Protein levels in human H9 embryonic stem cells, their embryoid bodies and foreskin fibroblasts [1-139 of 2780]

Undifferentiated H9 human embryonic stem cells were compared with embryoid bodies made from them and with human foreskin fibroblasts. The embryoid bodies were formed in suspension for three days, then plated on gelatin in serum-containing medium for six more days, which lets them differentiate without direction into a mix of early lineages. The fibroblasts come from a different, male donor and represent a fully differentiated somatic cell type. The stem cells, embryoid bodies and fibroblasts were each grown in their own medium.

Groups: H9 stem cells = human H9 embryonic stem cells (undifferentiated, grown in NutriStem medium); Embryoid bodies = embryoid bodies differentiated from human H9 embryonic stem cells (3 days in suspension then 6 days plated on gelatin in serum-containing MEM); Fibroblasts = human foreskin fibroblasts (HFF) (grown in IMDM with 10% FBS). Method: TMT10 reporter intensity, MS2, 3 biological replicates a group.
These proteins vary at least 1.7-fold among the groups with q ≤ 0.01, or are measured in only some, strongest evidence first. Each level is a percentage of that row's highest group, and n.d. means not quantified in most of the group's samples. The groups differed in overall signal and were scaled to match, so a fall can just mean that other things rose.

{"Symbol": "RIMKLB", "Name": "Beta-citrylglutamate synthase B", "H9 stem cells": 3, "Embryoid bodies": 15, "Fibroblasts": 100}
{"Symbol": "SLC35B3", "Name": "Adenosine 3'-phospho 5'-phosphosulfate transporter 2", "H9 stem cells": 6, "Embryoid bodies": 16, "Fibroblasts": 100}
{"Symbol": "ZBED4", "Name": "Zinc finger BED domain-containing protein 4", "H9 stem cells": 5, "Embryoid bodies": 20, "Fibroblasts": 100}
{"Symbol": "GPNMB", "Name": "Transmembrane glycoprotein NMB", "H9 stem cells": 7, "Embryoid bodies": 7, "Fibroblasts": 100}
{"Symbol": "CSRP1", "Name": "Cysteine and glycine-rich protein 1", "H9 stem cells": 8, "Embryoid bodies": 11, "Fibroblasts": 100}
{"Symbol": "S100A6", "Name": "Protein S100-A6", "H9 stem cells": 7, "Embryoid bodies": 8, "Fibroblasts": 100}
{"Symbol": "AMOT", "Name": "Angiomotin", "H9 stem cells": 9, "Embryoid bodies": 14, "Fibroblasts": 100}
{"Symbol": "SQOR", "Name": "Sulfide:quinone oxidoreductase, mitochondrial", "H9 stem cells": 11, "Embryoid bodies": 13, "Fibroblasts": 100}
{"Symbol": "NT5E", "Name": "5'-nucleotidase", "H9 stem cells": 10, "Embryoid bodies": 11, "Fibroblasts": 100}
{"Symbol": "DKK1", "Name": "Dickkopf-related protein 1", "H9 stem cells": 10, "Embryoid bodies": 16, "Fibroblasts": 100}
{"Symbol": "AHNAK", "Name": "Neuroblast differentiation-associated protein AHNAK", "H9 stem cells": 11, "Embryoid bodies": 20, "Fibroblasts": 100}
{"Symbol": "NQO1", "Name": "NAD(P)H dehydrogenase [quinone] 1", "H9 stem cells": 12, "Embryoid bodies": 11, "Fibroblasts": 100}
{"Symbol": "TGFBI", "Name": "Transforming growth factor-beta-induced protein ig-h3", "H9 stem cells": 11, "Embryoid bodies": 15, "Fibroblasts": 100}
{"Symbol": "ANPEP", "Name": "Aminopeptidase N", "H9 stem cells": 12, "Embryoid bodies": 13, "Fibroblasts": 100}
{"Symbol": "LGALS1", "Name": "Galectin-1", "H9 stem cells": 12, "Embryoid bodies": 14, "Fibroblasts": 100}
{"Symbol": "P4HA2", "Name": "Prolyl 4-hydroxylase subunit alpha-2", "H9 stem cells": 12, "Embryoid bodies": 16, "Fibroblasts": 100}
{"Symbol": "LPXN", "Name": "Leupaxin", "H9 stem cells": 11, "Embryoid bodies": 13, "Fibroblasts": 100}
{"Symbol": "CCDC9B", "Name": "Coiled-coil domain-containing protein 9B", "H9 stem cells": 7, "Embryoid bodies": 9, "Fibroblasts": 100}
{"Symbol": "SERPINB2", "Name": "Plasminogen activator inhibitor 2", "H9 stem cells": 12, "Embryoid bodies": 13, "Fibroblasts": 100}
{"Symbol": "NNMT", "Name": "Nicotinamide N-methyltransferase", "H9 stem cells": 12, "Embryoid bodies": 15, "Fibroblasts": 100}
{"Symbol": "MVP", "Name": "Major vault protein", "H9 stem cells": 12, "Embryoid bodies": 13, "Fibroblasts": 100}
{"Symbol": "FAP", "Name": "Prolyl endopeptidase FAP", "H9 stem cells": 12, "Embryoid bodies": 12, "Fibroblasts": 100}
{"Symbol": "VIM", "Name": "Vimentin", "H9 stem cells": 13, "Embryoid bodies": 18, "Fibroblasts": 100}
{"Symbol": "CAVIN1", "Name": "Caveolae-associated protein 1", "H9 stem cells": 13, "Embryoid bodies": 15, "Fibroblasts": 100}
{"Symbol": "COL1A1", "Name": "Collagen alpha-1(I) chain", "H9 stem cells": 13, "Embryoid bodies": 19, "Fibroblasts": 100}
{"Symbol": "CD44", "Name": "CD44 antigen", "H9 stem cells": 13, "Embryoid bodies": 14, "Fibroblasts": 100}
{"Symbol": "TIMP3", "Name": "Metalloproteinase inhibitor 3", "H9 stem cells": 13, "Embryoid bodies": 16, "Fibroblasts": 100}
{"Symbol": "LMO7", "Name": "LIM domain only protein 7", "H9 stem cells": 14, "Embryoid bodies": 14, "Fibroblasts": 100}
{"Symbol": "FGFBP3", "Name": "Fibroblast growth factor-binding protein 3", "H9 stem cells": 100, "Embryoid bodies": 35, "Fibroblasts": 11}
{"Symbol": "ADIRF", "Name": "Adipogenesis regulatory factor", "H9 stem cells": 9, "Embryoid bodies": 9, "Fibroblasts": 100}
{"Symbol": "COL6A3", "Name": "Collagen alpha-3(VI) chain", "H9 stem cells": 14, "Embryoid bodies": 15, "Fibroblasts": 100}
{"Symbol": "COL1A2", "Name": "Collagen alpha-2(I) chain", "H9 stem cells": 14, "Embryoid bodies": 17, "Fibroblasts": 100}
{"Symbol": "ANXA2/ANXA2P2", "Name": "Annexin A2", "H9 stem cells": 14, "Embryoid bodies": 22, "Fibroblasts": 100}
{"Symbol": "MYOF", "Name": "Myoferlin", "H9 stem cells": 14, "Embryoid bodies": 21, "Fibroblasts": 100}
{"Symbol": "SETD7", "Name": "Histone-lysine N-methyltransferase SETD7", "H9 stem cells": 14, "Embryoid bodies": 29, "Fibroblasts": 100}
{"Symbol": "CLEC3B", "Name": "Tetranectin", "H9 stem cells": 13, "Embryoid bodies": 28, "Fibroblasts": 100}
{"Symbol": "LGALS3", "Name": "Galectin-3", "H9 stem cells": 14, "Embryoid bodies": 18, "Fibroblasts": 100}
{"Symbol": "GBP1", "Name": "Guanylate-binding protein 1", "H9 stem cells": 15, "Embryoid bodies": 16, "Fibroblasts": 100}
{"Symbol": "OXTR", "Name": "Oxytocin receptor", "H9 stem cells": 10, "Embryoid bodies": 12, "Fibroblasts": 100}
{"Symbol": "FKBP9", "Name": "Peptidyl-prolyl cis-trans isomerase FKBP9", "H9 stem cells": 14, "Embryoid bodies": 25, "Fibroblasts": 100}
{"Symbol": "GSTT2B/GSTT2", "Name": "Glutathione S-transferase theta-2B", "H9 stem cells": 14, "Embryoid bodies": 15, "Fibroblasts": 100}
{"Symbol": "AKR1C1", "Name": "Aldo-keto reductase family 1 member C1", "H9 stem cells": 15, "Embryoid bodies": 20, "Fibroblasts": 100}
{"Symbol": "VEGFC", "Name": "Vascular endothelial growth factor C", "H9 stem cells": 12, "Embryoid bodies": 13, "Fibroblasts": 100}
{"Symbol": "CEMIP", "Name": "Cell migration-inducing and hyaluronan-binding protein", "H9 stem cells": 15, "Embryoid bodies": 15, "Fibroblasts": 100}
{"Symbol": "SLC16A3", "Name": "Monocarboxylate transporter 4", "H9 stem cells": 14, "Embryoid bodies": 26, "Fibroblasts": 100}
{"Symbol": "DPP4", "Name": "Dipeptidyl peptidase 4", "H9 stem cells": 15, "Embryoid bodies": 17, "Fibroblasts": 100}
{"Symbol": "POU5F1", "Name": "POU domain, class 5, transcription factor 1", "H9 stem cells": 100, "Embryoid bodies": 21, "Fibroblasts": 13}
{"Symbol": "COPZ2", "Name": "Coatomer subunit zeta-2", "H9 stem cells": 13, "Embryoid bodies": 12, "Fibroblasts": 100}
{"Symbol": "SGCD", "Name": "Delta-sarcoglycan", "H9 stem cells": 14, "Embryoid bodies": 16, "Fibroblasts": 100}
{"Symbol": "LMNA", "Name": "Prelamin-A/C", "H9 stem cells": 15, "Embryoid bodies": 16, "Fibroblasts": 100}
{"Symbol": "CAV1", "Name": "Caveolin-1", "H9 stem cells": 16, "Embryoid bodies": 16, "Fibroblasts": 100}
{"Symbol": "FN1", "Name": "Fibronectin", "H9 stem cells": 15, "Embryoid bodies": 27, "Fibroblasts": 100}
{"Symbol": "ALDH1L2", "Name": "Mitochondrial 10-formyltetrahydrofolate dehydrogenase", "H9 stem cells": 16, "Embryoid bodies": 16, "Fibroblasts": 100}
{"Symbol": "IGFBP5", "Name": "Insulin-like growth factor-binding protein 5", "H9 stem cells": 15, "Embryoid bodies": 21, "Fibroblasts": 100}
{"Symbol": "ADAMTS1", "Name": "A disintegrin and metalloproteinase with thrombospondin motifs 1", "H9 stem cells": 16, "Embryoid bodies": 15, "Fibroblasts": 100}
{"Symbol": "FAM114A1", "Name": "Protein NOXP20", "H9 stem cells": 16, "Embryoid bodies": 19, "Fibroblasts": 100}
{"Symbol": "IGF2", "Name": "Insulin-like growth factor 2", "H9 stem cells": 12, "Embryoid bodies": 19, "Fibroblasts": 100}
{"Symbol": "ALDH1A1", "Name": "Aldehyde dehydrogenase 1A1", "H9 stem cells": 15, "Embryoid bodies": 30, "Fibroblasts": 100}
{"Symbol": "CLDN6", "Name": "Claudin-6", "H9 stem cells": 100, "Embryoid bodies": 42, "Fibroblasts": 14}
{"Symbol": "ALDH1L1", "Name": "Cytosolic 10-formyltetrahydrofolate dehydrogenase", "H9 stem cells": 14, "Embryoid bodies": 19, "Fibroblasts": 100}
{"Symbol": "MT1E", "Name": "Metallothionein-1E", "H9 stem cells": 15, "Embryoid bodies": 13, "Fibroblasts": 100}
{"Symbol": "MGLL", "Name": "Monoglyceride lipase", "H9 stem cells": 15, "Embryoid bodies": 19, "Fibroblasts": 100}
{"Symbol": "DAB2", "Name": "Disabled homolog 2", "H9 stem cells": 16, "Embryoid bodies": 21, "Fibroblasts": 100}
{"Symbol": "MBNL1", "Name": "Muscleblind-like protein 1", "H9 stem cells": 15, "Embryoid bodies": 21, "Fibroblasts": 100}
{"Symbol": "HSPB7", "Name": "Heat shock protein beta-7", "H9 stem cells": 14, "Embryoid bodies": 15, "Fibroblasts": 100}
{"Symbol": "CTSB", "Name": "Cathepsin B", "H9 stem cells": 16, "Embryoid bodies": 30, "Fibroblasts": 100}
{"Symbol": "COL3A1", "Name": "Collagen alpha-1(III) chain", "H9 stem cells": 17, "Embryoid bodies": 22, "Fibroblasts": 100}
{"Symbol": "CD109", "Name": "CD109 antigen", "H9 stem cells": 17, "Embryoid bodies": 17, "Fibroblasts": 100}
{"Symbol": "ANXA1", "Name": "Annexin A1", "H9 stem cells": 13, "Embryoid bodies": 31, "Fibroblasts": 100}
{"Symbol": "CAVIN3", "Name": "Caveolae-associated protein 3", "H9 stem cells": 17, "Embryoid bodies": 18, "Fibroblasts": 100}
{"Symbol": "RFTN1", "Name": "Raftlin", "H9 stem cells": 17, "Embryoid bodies": 22, "Fibroblasts": 100}
{"Symbol": "TGFB1I1", "Name": "Transforming growth factor beta-1-induced transcript 1 protein", "H9 stem cells": 15, "Embryoid bodies": 24, "Fibroblasts": 100}
{"Symbol": "TMEM263", "Name": "Transmembrane protein 263", "H9 stem cells": 15, "Embryoid bodies": 27, "Fibroblasts": 100}
{"Symbol": "LRRC15", "Name": "Leucine-rich repeat-containing protein 15", "H9 stem cells": 17, "Embryoid bodies": 19, "Fibroblasts": 100}
{"Symbol": "CDKN1A", "Name": "Cyclin-dependent kinase inhibitor 1", "H9 stem cells": 14, "Embryoid bodies": 18, "Fibroblasts": 100}
{"Symbol": "SERPINE2", "Name": "Glia-derived nexin", "H9 stem cells": 17, "Embryoid bodies": 17, "Fibroblasts": 100}
{"Symbol": "ATL3", "Name": "Atlastin-3", "H9 stem cells": 17, "Embryoid bodies": 19, "Fibroblasts": 100}
{"Symbol": "CCN1", "Name": "CCN family member 1", "H9 stem cells": 17, "Embryoid bodies": 19, "Fibroblasts": 100}
{"Symbol": "SEPTIN5", "Name": "Septin-5", "H9 stem cells": 15, "Embryoid bodies": 26, "Fibroblasts": 100}
{"Symbol": "DDR2", "Name": "Discoidin domain-containing receptor 2", "H9 stem cells": 14, "Embryoid bodies": 19, "Fibroblasts": 100}
{"Symbol": "COL6A2", "Name": "Collagen alpha-2(VI) chain", "H9 stem cells": 18, "Embryoid bodies": 17, "Fibroblasts": 100}
{"Symbol": "ANXA4", "Name": "Annexin A4", "H9 stem cells": 17, "Embryoid bodies": 22, "Fibroblasts": 100}
{"Symbol": "SCIN", "Name": "Scinderin", "H9 stem cells": 16, "Embryoid bodies": 17, "Fibroblasts": 100}
{"Symbol": "ECM1", "Name": "Extracellular matrix protein 1", "H9 stem cells": 17, "Embryoid bodies": 21, "Fibroblasts": 100}
{"Symbol": "TOM1L2", "Name": "TOM1-like protein 2", "H9 stem cells": 17, "Embryoid bodies": 28, "Fibroblasts": 100}
{"Symbol": "EHD2", "Name": "EH domain-containing protein 2", "H9 stem cells": 15, "Embryoid bodies": 15, "Fibroblasts": 100}
{"Symbol": "TSPO", "Name": "Translocator protein", "H9 stem cells": 13, "Embryoid bodies": 14, "Fibroblasts": 100}
{"Symbol": "UAP1", "Name": "UDP-N-acetylhexosamine pyrophosphorylase", "H9 stem cells": 18, "Embryoid bodies": 19, "Fibroblasts": 100}
{"Symbol": "TMOD1", "Name": "Tropomodulin-1", "H9 stem cells": 100, "Embryoid bodies": 25, "Fibroblasts": 12}
{"Symbol": "CAMK2D", "Name": "Calcium/calmodulin-dependent protein kinase type II subunit delta", "H9 stem cells": 18, "Embryoid bodies": 39, "Fibroblasts": 100}
{"Symbol": "CTSK", "Name": "Cathepsin K", "H9 stem cells": 14, "Embryoid bodies": 15, "Fibroblasts": 100}
{"Symbol": "AHNAK2", "Name": "Protein AHNAK2", "H9 stem cells": 18, "Embryoid bodies": 23, "Fibroblasts": 100}
{"Symbol": "ELN", "Name": "Elastin", "H9 stem cells": 18, "Embryoid bodies": 20, "Fibroblasts": 100}
{"Symbol": "FAS", "Name": "Tumor necrosis factor receptor superfamily member 6", "H9 stem cells": 11, "Embryoid bodies": 21, "Fibroblasts": 100}
{"Symbol": "DDX3Y", "Name": "ATP-dependent RNA helicase DDX3Y", "H9 stem cells": 15, "Embryoid bodies": 17, "Fibroblasts": 100}
{"Symbol": "THBS1", "Name": "Thrombospondin-1", "H9 stem cells": 18, "Embryoid bodies": 37, "Fibroblasts": 100}
{"Symbol": "CXCL12", "Name": "Stromal cell-derived factor 1", "H9 stem cells": 16, "Embryoid bodies": 16, "Fibroblasts": 100}
{"Symbol": "ENG", "Name": "Endoglin", "H9 stem cells": 16, "Embryoid bodies": 18, "Fibroblasts": 100}
{"Symbol": "ZC3HAV1L", "Name": "Zinc finger CCCH-type antiviral protein 1-like", "H9 stem cells": 12, "Embryoid bodies": 25, "Fibroblasts": 100}
{"Symbol": "PLEC", "Name": "Plectin", "H9 stem cells": 19, "Embryoid bodies": 21, "Fibroblasts": 100}
{"Symbol": "NME7", "Name": "Nucleoside diphosphate kinase homolog 7", "H9 stem cells": 14, "Embryoid bodies": 25, "Fibroblasts": 100}
{"Symbol": "CALB1", "Name": "Calbindin", "H9 stem cells": 100, "Embryoid bodies": 29, "Fibroblasts": 16}
{"Symbol": "PTGS1", "Name": "Prostaglandin G/H synthase 1", "H9 stem cells": 18, "Embryoid bodies": 18, "Fibroblasts": 100}
{"Symbol": "AK5", "Name": "Adenylate kinase isoenzyme 5", "H9 stem cells": 17, "Embryoid bodies": 17, "Fibroblasts": 100}
{"Symbol": "DNAJB4", "Name": "DnaJ homolog subfamily B member 4", "H9 stem cells": 19, "Embryoid bodies": 22, "Fibroblasts": 100}
{"Symbol": "DPPA4", "Name": "Developmental pluripotency-associated protein 4", "H9 stem cells": 100, "Embryoid bodies": 37, "Fibroblasts": 17}
{"Symbol": "TMEM119", "Name": "Transmembrane protein 119", "H9 stem cells": 10, "Embryoid bodies": 15, "Fibroblasts": 100}
{"Symbol": "KLKB1", "Name": "Plasma kallikrein", "H9 stem cells": 11, "Embryoid bodies": 22, "Fibroblasts": 100}
{"Symbol": "ART4", "Name": "Ecto-ADP-ribosyltransferase 4", "H9 stem cells": 17, "Embryoid bodies": 23, "Fibroblasts": 100}
{"Symbol": "IKBIP", "Name": "Inhibitor of nuclear factor kappa-B kinase-interacting protein", "H9 stem cells": 19, "Embryoid bodies": 26, "Fibroblasts": 100}
{"Symbol": "COL6A1", "Name": "Collagen alpha-1(VI) chain", "H9 stem cells": 20, "Embryoid bodies": 22, "Fibroblasts": 100}
{"Symbol": "L1TD1", "Name": "LINE-1 type transposase domain-containing protein 1", "H9 stem cells": 100, "Embryoid bodies": 29, "Fibroblasts": 19}
{"Symbol": "MAP1A", "Name": "Microtubule-associated protein 1A", "H9 stem cells": 20, "Embryoid bodies": 23, "Fibroblasts": 100}
{"Symbol": "CD99L2", "Name": "CD99 antigen-like protein 2", "H9 stem cells": 11, "Embryoid bodies": 53, "Fibroblasts": 100}
{"Symbol": "CCDC80", "Name": "Coiled-coil domain-containing protein 80", "H9 stem cells": 21, "Embryoid bodies": 20, "Fibroblasts": 100}
{"Symbol": "IFI16", "Name": "Gamma-interferon-inducible protein 16", "H9 stem cells": 19, "Embryoid bodies": 25, "Fibroblasts": 100}
{"Symbol": "CAV2", "Name": "Caveolin-2", "H9 stem cells": 12, "Embryoid bodies": 16, "Fibroblasts": 100}
{"Symbol": "LIPA", "Name": "Lysosomal acid lipase/cholesteryl ester hydrolase", "H9 stem cells": 30, "Embryoid bodies": 20, "Fibroblasts": 100}
{"Symbol": "S100A4", "Name": "Protein S100-A4", "H9 stem cells": 17, "Embryoid bodies": 21, "Fibroblasts": 100}
{"Symbol": "RAB32", "Name": "Ras-related protein Rab-32", "H9 stem cells": 20, "Embryoid bodies": 31, "Fibroblasts": 100}
{"Symbol": "OTX2", "Name": "Homeobox protein OTX2", "H9 stem cells": 87, "Embryoid bodies": 100, "Fibroblasts": 19}
{"Symbol": "CCND1", "Name": "G1/S-specific cyclin-D1", "H9 stem cells": 20, "Embryoid bodies": 27, "Fibroblasts": 100}
{"Symbol": "CFL2", "Name": "Cofilin-2", "H9 stem cells": 19, "Embryoid bodies": 29, "Fibroblasts": 100}
{"Symbol": "UAP1L1", "Name": "UDP-N-acetylhexosamine pyrophosphorylase-like protein 1", "H9 stem cells": 17, "Embryoid bodies": 20, "Fibroblasts": 100}
{"Symbol": "SERPINE1", "Name": "Plasminogen activator inhibitor 1", "H9 stem cells": 19, "Embryoid bodies": 25, "Fibroblasts": 100}
{"Symbol": "TNS1", "Name": "Tensin-1", "H9 stem cells": 20, "Embryoid bodies": 23, "Fibroblasts": 100}
{"Symbol": "BST1", "Name": "ADP-ribosyl cyclase/cyclic ADP-ribose hydrolase 2", "H9 stem cells": 18, "Embryoid bodies": 15, "Fibroblasts": 100}
{"Symbol": "SMPDL3B", "Name": "Acid sphingomyelinase-like phosphodiesterase 3b", "H9 stem cells": 100, "Embryoid bodies": 49, "Fibroblasts": 18}
{"Symbol": "JUNB", "Name": "Transcription factor JunB", "H9 stem cells": 17, "Embryoid bodies": 29, "Fibroblasts": 100}
{"Symbol": "CD63", "Name": "CD63 antigen", "H9 stem cells": 23, "Embryoid bodies": 21, "Fibroblasts": 100}
{"Symbol": "FABP7", "Name": "Fatty acid-binding protein, brain", "H9 stem cells": 53, "Embryoid bodies": 100, "Fibroblasts": 18}
{"Symbol": "TNC", "Name": "Tenascin", "H9 stem cells": 19, "Embryoid bodies": 47, "Fibroblasts": 100}
{"Symbol": "CRYAB", "Name": "Alpha-crystallin B chain", "H9 stem cells": 20, "Embryoid bodies": 100, "Fibroblasts": 58}
{"Symbol": "SNCA", "Name": "Alpha-synuclein", "H9 stem cells": 37, "Embryoid bodies": 100, "Fibroblasts": 20}
{"Symbol": "OPTN", "Name": "Optineurin", "H9 stem cells": 20, "Embryoid bodies": 30, "Fibroblasts": 100}
{"Symbol": "ACOX2", "Name": "Peroxisomal acyl-coenzyme A oxidase 2", "H9 stem cells": 17, "Embryoid bodies": 19, "Fibroblasts": 100}
{"Symbol": "COL5A1", "Name": "Collagen alpha-1(V) chain", "H9 stem cells": 20, "Embryoid bodies": 44, "Fibroblasts": 100}
{"Symbol": "TFPI2", "Name": "Tissue factor pathway inhibitor 2", "H9 stem cells": 17, "Embryoid bodies": 20, "Fibroblasts": 100}
{"Symbol": "FLNC", "Name": "Filamin-C", "H9 stem cells": 21, "Embryoid bodies": 33, "Fibroblasts": 100}

Classic mesenchymal and fibroblast proteins reach their highest levels in the fibroblasts, including vimentin, collagen alpha-1(I), FAP, S100A6, TGFBI, CD44 and the CD73 ectonucleotidase NT5E. FGFBP3 and KLHL7 are highest in the stem cells, while the neural enolase ENO2 and CLEC19A are highest in the mixed embryoid bodies.